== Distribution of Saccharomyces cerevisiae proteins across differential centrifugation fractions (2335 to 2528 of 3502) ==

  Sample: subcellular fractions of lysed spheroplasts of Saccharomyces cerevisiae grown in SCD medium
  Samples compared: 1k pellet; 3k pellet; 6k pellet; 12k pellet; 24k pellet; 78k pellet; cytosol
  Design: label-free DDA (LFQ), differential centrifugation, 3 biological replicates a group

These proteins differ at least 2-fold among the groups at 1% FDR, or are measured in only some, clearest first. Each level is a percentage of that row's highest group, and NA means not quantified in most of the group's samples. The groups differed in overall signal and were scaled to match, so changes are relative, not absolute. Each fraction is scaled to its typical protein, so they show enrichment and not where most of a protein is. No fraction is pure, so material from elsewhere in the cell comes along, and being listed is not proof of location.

gene name,name,1k pellet,3k pellet,6k pellet,12k pellet,24k pellet,78k pellet,cytosol
PIN2,[PSI+] induction protein 2,32,27,43,100,97,22,NA
NOP6,Nucleolar protein 6,48,41,46,56,79,100,33
MRPL19,Large ribosomal subunit protein uL11m,84,100,24,NA,NA,NA,NA
YJL049W,Uncharacterized protein YJL049W,51,47,100,77,46,NA,14
ENP2,Ribosome biogenesis protein ENP2,50,34,40,57,79,100,47
EXP1,ER export of PMA1 protein 1,63,92,100,51,37,19,NA
GEP7,"Genetic interactor of prohibitin 7, mitochondrial",92,100,20,NA,NA,NA,NA
POL31,DNA polymerase delta small subunit,24,24,60,72,100,100,32
TMA64,Translation machinery-associated protein 64,29,25,17,29,43,100,82
SEN34,tRNA-splicing endonuclease subunit SEN34,74,100,31,10,12,NA,NA
RPS28B,Small ribosomal subunit protein eS28B,40,20,24,30,52,100,47
TAH1,TPR repeat-containing protein associated with Hsp90,28,28,24,20,30,24,100
PPX1,Polyphosphatase,34,46,49,51,53,75,100
ELO1,Fatty acid elongase 1,44,54,100,52,13,NA,NA
RNR1,Ribonucleoside-diphosphate reductase large chain 1,44,37,42,51,59,77,100
SST2,Protein SST2,34,34,47,58,59,100,37
EDE1,EH domain-containing and endocytosis protein 1,90,81,83,88,47,32,100
BUD20,Bud site selection protein 20,47,44,40,29,41,100,49
GYP8,GTPase-activating protein GYP8,81,100,41,12,NA,NA,NA
GPC1,Glycerophosphocholine acyltransferase 1,74,81,100,41,12,NA,NA
TPN1,Vitamin B6 transporter TPN1,38,41,58,100,87,26,NA
PAF1,RNA polymerase II-associated protein 1,56,35,33,51,82,100,79
CCT4,T-complex protein 1 subunit delta,47,41,39,44,55,71,100
MGL2,Monoacylglycerol lipase,97,99,100,91,35,14,NA
YSA1,ADP-ribose pyrophosphatase,42,53,26,20,16,NA,100
NFU1,"NifU-like protein, mitochondrial",84,100,25,NA,NA,NA,NA
RET2,Coatomer subunit delta,57,49,36,43,51,57,100
APA2,"Diadenosine 5',5'''-P1,P4-tetraphosphate phosphorylase 2",100,16,10,NA,NA,NA,96
ARP9,Actin-like protein ARP9,100,100,96,83,90,68,27
TOD6,Transcriptional regulatory protein TOD6,72,54,54,51,58,100,25
RIB2,Bifunctional protein RIB2,14,17,NA,12,14,5,100
ITR1,Myo-inositol transporter 1,39,41,58,100,93,26,NA
MRPL20,Large ribosomal subunit protein mL58,78,100,22,NA,NA,NA,NA
MTF1,Mitochondrial transcription factor 1,72,100,22,NA,NA,NA,NA
GCG1,Glutathione-specific gamma-glutamylcyclotransferase,35,28,23,25,23,13,100
UTP23,rRNA-processing protein UTP23,81,69,74,74,83,100,31
PUS7,Multisubstrate pseudouridine synthase 7,65,58,39,33,37,29,100
CBP6,Cytochrome B pre-mRNA-processing protein 6,66,100,22,NA,NA,NA,NA
PBY1,Probable tubulin--tyrosine ligase PBY1,52,49,44,64,79,21,100
CSG2,Mannosyl phosphorylinositol ceramide synthase regulatory protein CSG2,52,42,94,100,78,17,30
RAX2,Bud site selection protein RAX2,99,90,100,76,24,NA,61
HSP104,Heat shock protein 104,34,32,29,42,51,41,100
HTL1,High temperature lethal protein 1,97,100,73,50,83,69,17
TPO1,Polyamine transporter 1,93,100,90,76,29,NA,NA
LEM3,Phospholipid-transporting ATPase accessory subunit LEM3,61,58,77,100,93,26,NA
MSR1,"Arginine--tRNA ligase, mitochondrial",72,100,19,NA,NA,NA,NA
CSA1,CDC5 pindle pole body anchor protein 1,49,68,100,25,NA,NA,NA
UBP10,Ubiquitin carboxyl-terminal hydrolase 10,50,37,41,41,57,100,35
TAM41,"Phosphatidate cytidylyltransferase, mitochondrial",78,100,6,NA,NA,NA,NA
HEM14,Protoporphyrinogen oxidase,75,100,24,NA,NA,NA,NA
FUS3,Mitogen-activated protein kinase FUS3,100,92,95,88,86,93,31
MMS2,Ubiquitin-conjugating enzyme variant MMS2,26,27,25,29,28,22,100
YML108W,Uncharacterized protein YML108W,19,22,19,24,19,NA,100
MRP2,Small ribosomal subunit protein uS14m,75,100,22,NA,NA,NA,NA
CIA1,Cytosolic iron-sulfur protein assembly protein 1,24,23,21,20,26,NA,100
ATX2,Metal homeostasis factor ATX2,28,20,43,77,100,39,NA
NHA1,Na(+)/H(+) antiporter,100,88,81,75,25,NA,NA
TGL4,Triacylglycerol lipase 4,100,71,51,48,30,NA,NA
BMS1,Ribosome biogenesis protein BMS1,43,29,29,40,68,100,48
NGL1,RNA exonuclease NGL1,81,100,22,NA,NA,NA,NA
MGR1,Mitochondrial inner membrane i-AAA protease supercomplex subunit MGR1,73,100,26,NA,NA,NA,NA
CBP2,Cytochrome B pre-mRNA-processing protein 2,80,100,27,NA,NA,NA,NA
MAK16,Protein MAK16,44,36,44,43,57,100,42
KRE29,DNA repair protein KRE29,NA,19,78,100,68,NA,NA
ACF4,Assembly-complementing factor 4,29,27,36,82,100,50,NA
BOL3,BolA-like protein 3,74,100,25,NA,NA,NA,NA
MIX17,Mitochondrial intermembrane space cysteine motif-containing protein MIX17,92,100,20,NA,NA,NA,NA
CCM1,Mitochondrial 15S rRNA processing factor CCM1,81,100,25,NA,NA,NA,NA
LOA1,Lysophosphatidic acid:oleoyl-CoA acyltransferase 1,93,92,100,48,22,NA,NA
EGH1,Ergosteryl-beta-glucosidase,18,24,20,25,21,20,100
GUT2,"Glycerol-3-phosphate dehydrogenase, mitochondrial",71,100,26,NA,NA,NA,NA
SPC34,DASH complex subunit SPC34,34,NA,NA,NA,21,100,20
FMC1,"ATP synthase assembly factor FMC1, mitochondrial",76,100,25,NA,NA,NA,NA
RSM10,Small ribosomal subunit protein uS10m,77,100,24,NA,NA,NA,NA
NMT1,Glycylpeptide N-tetradecanoyltransferase,41,37,38,43,63,100,75
HHF1,Histone H4,42,42,35,29,75,100,19
NPL4,Nuclear protein localization protein 4,68,69,100,64,56,13,65
YML131W,Uncharacterized membrane protein YML131W,20,17,20,20,41,100,39
MRM1,"rRNA methyltransferase 1, mitochondrial",80,100,25,NA,NA,NA,NA
RVS161,Reduced viability upon starvation protein 161,32,35,41,43,50,100,50
ELP3,Elongator complex protein 3,51,48,39,48,57,100,97
VPS74,Vacuolar protein sorting-associated protein 74,35,32,39,45,46,23,100
YAK1,Dual specificity protein kinase YAK1,27,52,85,100,89,61,18
RPC19,DNA-directed RNA polymerases I and III subunit RPAC2,38,36,63,85,92,100,42
PPM2,tRNA wybutosine-synthesizing protein 4,10,10,8,NA,NA,NA,100
MNS1,"Endoplasmic reticulum mannosyl-oligosaccharide 1,2-alpha-mannosidase",69,79,100,53,12,NA,NA
RPA12,DNA-directed RNA polymerase I subunit RPA12,41,36,63,85,100,92,37
GPI11,Glycosylphosphatidylinositol anchor biosynthesis protein 11,51,69,100,46,15,NA,NA
GCS1,ADP-ribosylation factor GTPase-activating protein GCS1,80,73,78,78,76,29,100
YCR043C,Uncharacterized protein YCR043C,39,41,59,100,87,35,NA
YML096W,Asparagine synthetase domain-containing protein YML096W,39,NA,14,14,14,23,100
OM45,Mitochondrial outer membrane protein OM45,71,100,20,NA,NA,NA,NA
TSR3,18S rRNA aminocarboxypropyltransferase,34,26,18,22,31,64,100
RTC1,Restriction of telomere capping protein 1,18,15,74,89,100,52,NA
CUZ1,CDC48-associated ubiquitin-like/zinc finger protein 1,37,32,35,33,42,100,31
HEL2,E3 ubiquitin-protein ligase HEL2,53,45,35,56,90,100,28
TPO3,Polyamine transporter 3,88,94,100,80,19,NA,NA
RBL2,Tubulin-specific chaperone A,51,58,44,47,35,27,100
CST6,ATF/CREB activator 2,100,86,90,91,88,75,16
RTS2,Zinc finger protein RTS2,33,21,NA,21,38,100,31
PBP4,Protein PBP4,95,100,94,83,70,94,29
YOR020W-A,Uncharacterized protein YOR020W-A,84,100,24,NA,NA,NA,NA
CPR8,Peptidyl-prolyl cis-trans isomerase CYP8,24,22,36,95,100,31,NA
TPS1,"Alpha,alpha-trehalose-phosphate synthase [UDP-forming] 56 kDa subunit",40,26,27,33,43,68,100
FAT1,Very long-chain fatty acid transport protein,100,90,76,53,34,NA,NA
ALB1,Ribosome biogenesis protein ALB1,23,14,23,19,35,100,36
OMS1,"Methyltransferase OMS1, mitochondrial",74,100,26,NA,NA,NA,NA
TIM22,Mitochondrial import inner membrane translocase subunit TIM22,68,100,12,NA,NA,NA,NA
SEC21,Coatomer subunit gamma,52,44,40,51,70,66,100
ARP8,Actin-like protein ARP8,100,96,77,58,60,35,28
RRP46,Exosome complex component RRP46,39,29,27,29,51,100,56
SOL1,6-phosphogluconolactonase-like protein 1,18,29,29,31,35,46,100
SAL1,Truncated non-functional calcium-binding mitochondrial carrier SAL1-1,78,100,22,NA,NA,NA,NA
CDC50,Phospholipid-transporting ATPase accessory subunit CDC50,17,28,44,88,100,14,NA
HSL7,Protein arginine N-methyltransferase HSL7,44,65,98,72,85,100,27
MTQ1,Mitochondrial MRF1 N(5)-glutamine methyltransferase MTQ1,8,7,8,NA,100,NA,NA
TTI1,TEL2-interacting protein 1,56,100,59,49,53,62,13
INH1,"F(1)-ATPase inhibitor IF(1), mitochondrial",67,100,32,NA,NA,NA,NA
NUT1,Mediator of RNA polymerase II transcription subunit 5,64,50,51,67,94,100,35
MRPS8,Small ribosomal subunit protein uS8m,72,100,24,NA,NA,NA,NA
SED4,Putative guanine nucleotide-exchange factor SED4,84,91,100,58,26,NA,NA
JAC1,"J-type co-chaperone JAC1, mitochondrial",77,100,23,NA,NA,NA,NA
CAM1,Elongation factor 1-gamma 1,38,41,41,40,41,43,100
CCR4,CCR4-Not complex 3'-5'-exoribonuclease subunit Ccr4,65,68,97,100,91,93,36
CTR1,Copper transport protein CTR1,96,100,73,50,20,NA,NA
DET1,Broad-range acid phosphatase DET1,35,37,35,40,56,100,90
SEC65,Signal recognition particle subunit SEC65,56,56,52,38,31,37,100
YNR040W,Uncharacterized protein YNR040W,71,100,26,NA,NA,NA,NA
MED6,Mediator of RNA polymerase II transcription subunit 6,50,25,39,58,100,80,16
MRH4,"ATP-dependent RNA helicase MRH4, mitochondrial",81,100,26,NA,NA,NA,NA
GPI10,GPI mannosyltransferase 3,56,85,100,50,14,NA,NA
RGA1,Rho-type GTPase-activating protein 1,21,26,94,100,57,12,16
EFB1,Elongation factor 1-beta,38,42,38,36,35,31,100
MRPL33,Large ribosomal subunit protein uL30m,78,100,23,NA,NA,NA,NA
SNF4,5'-AMP-activated protein kinase subunit gamma,47,40,40,42,37,33,100
MSI1,Histone-binding protein MSI1,65,60,90,100,93,69,27
PRS2,Ribose-phosphate pyrophosphokinase 2,32,33,36,45,53,76,100
LSM12,Protein LSM12,91,96,100,82,72,93,33
SAM35,Sorting assembly machinery 35 kDa subunit,78,100,28,NA,NA,NA,NA
FOL1,Folic acid synthesis protein FOL1,84,100,45,24,26,25,41
NAT5,N-alpha-acetyltransferase NAT5,29,20,15,29,49,100,43
AIM45,"Probable electron transfer flavoprotein subunit alpha, mitochondrial",73,100,25,NA,NA,NA,NA
MSH3,DNA mismatch repair protein MSH3,26,18,27,26,35,100,31
NHP6B,Non-histone chromosomal protein 6B,30,38,43,46,65,100,38
SPN1,Transcription factor SPN1,75,59,41,37,48,72,100
YER034W,Uncharacterized protein YER034W,NA,NA,20,26,48,100,82
MAD1,Spindle assembly checkpoint component MAD1,41,22,13,NA,NA,NA,100
UTP25,U3 small nucleolar RNA-associated protein 25,38,38,49,64,80,100,44
HPA3,D-amino-acid N-acetyltransferase HPA3,28,30,31,37,49,81,100
MRPL15,Large ribosomal subunit protein mL57,68,100,25,NA,NA,NA,NA
HSP42,Heat shock protein 42,88,100,54,34,22,18,15
RIO2,Serine/threonine-protein kinase RIO2,48,33,29,31,45,100,82
NAM2,"Leucine--tRNA ligase, mitochondrial",84,100,26,NA,17,NA,16
CYC3,Holocytochrome-c synthase,81,100,20,NA,NA,NA,NA
TIM12,Mitochondrial import inner membrane translocase subunit TIM12,79,100,25,NA,NA,NA,NA
GIP4,GLC7-interacting protein 4,100,81,46,36,31,16,NA
SMP3,GPI mannosyltransferase 4,71,78,100,49,20,NA,NA
YML6,Large ribosomal subunit protein uL4m,84,100,23,33,48,NA,NA
RNH202,Ribonuclease H2 subunit B,33,34,23,34,54,89,100
KCS1,Inositol hexakisphosphate kinase 1,12,11,9,13,18,25,100
YIM1,Protein YIM1,89,94,100,90,74,29,NA
SDH2,"Succinate dehydrogenase [ubiquinone] iron-sulfur subunit, mitochondrial",83,100,25,NA,NA,NA,NA
DSS4,Protein DSS4,52,50,53,53,36,17,100
MRPL9,Large ribosomal subunit protein uL3m,87,100,28,NA,NA,NA,NA
YNL050C,Uncharacterized protein YNL050C,49,41,54,65,100,97,17
PKP1,"[Pyruvate dehydrogenase (acetyl-transferring)] kinase 1, mitochondrial",83,100,14,NA,NA,NA,NA
RRG1,"Required for respiratory growth protein 1, mitochondrial",76,100,13,NA,NA,NA,NA
VPS24,Vacuolar protein-sorting-associated protein 24,40,72,100,94,64,38,20
IMG2,Large ribosomal subunit protein mL49,79,100,24,NA,NA,NA,NA
MTM1,Mitochondrial carrier protein MTM1,80,100,18,NA,NA,NA,NA
COQ9,"Ubiquinone biosynthesis protein COQ9, mitochondrial",78,100,25,NA,NA,NA,NA
MRPL13,Large ribosomal subunit protein mL50,71,100,24,NA,NA,NA,NA
TGL5,Triacylglycerol lipase 5,100,82,59,54,37,15,NA
AEP2,"ATPase expression protein 2, mitochondrial",76,100,19,NA,NA,NA,NA
RER2,Dehydrodolichyl diphosphate synthase complex subunit RER2,99,100,93,55,25,NA,NA
APN1,Apurinic-apyrimidinic endonuclease 1,73,90,43,33,48,100,41
ECM2,Pre-mRNA-splicing factor SLT11,26,14,17,19,30,100,21
ECM31,3-methyl-2-oxobutanoate hydroxymethyltransferase,83,100,25,NA,NA,NA,NA
YDR262W,FAS1 domain-containing protein YDR262W,56,86,100,61,13,NA,NA
YMR31,"Alpha-ketoglutarate dehydrogenase subunit 4, mitochondrial",77,100,25,NA,NA,NA,NA
IES5,Ino eighty subunit 5,100,89,73,59,55,69,24
MRPL40,Large ribosomal subunit protein uL24m,75,100,18,NA,NA,NA,NA
UFO1,Ubiquitin ligase complex F-box protein UFO1,16,35,31,41,51,100,73
COQ4,"Ubiquinone biosynthesis protein COQ4, mitochondrial",76,100,21,NA,NA,NA,NA
SAS10,Something about silencing protein 10,63,40,45,59,84,100,39
PAM1,Protein PAM1,71,64,84,100,65,69,33
RVS167,Reduced viability upon starvation protein 167,37,38,44,50,52,100,58
MSO1,Protein MSO1,85,100,93,91,74,100,26
MOB2,CBK1 kinase activator protein MOB2,84,53,92,100,82,61,18
MRX12,MIOREX complex component 12,86,100,25,NA,NA,NA,NA
RRB1,Ribosome assembly protein RRB1,37,35,46,56,71,100,39
LSM3,LSM complex subunit LSM3,100,78,80,70,43,42,26
SLM3,Mitochondrial tRNA-specific 2-thiouridylase 1,68,100,17,NA,NA,NA,NA
COX20,"Cytochrome c oxidase assembly protein COX20, mitochondrial",76,100,26,NA,NA,NA,NA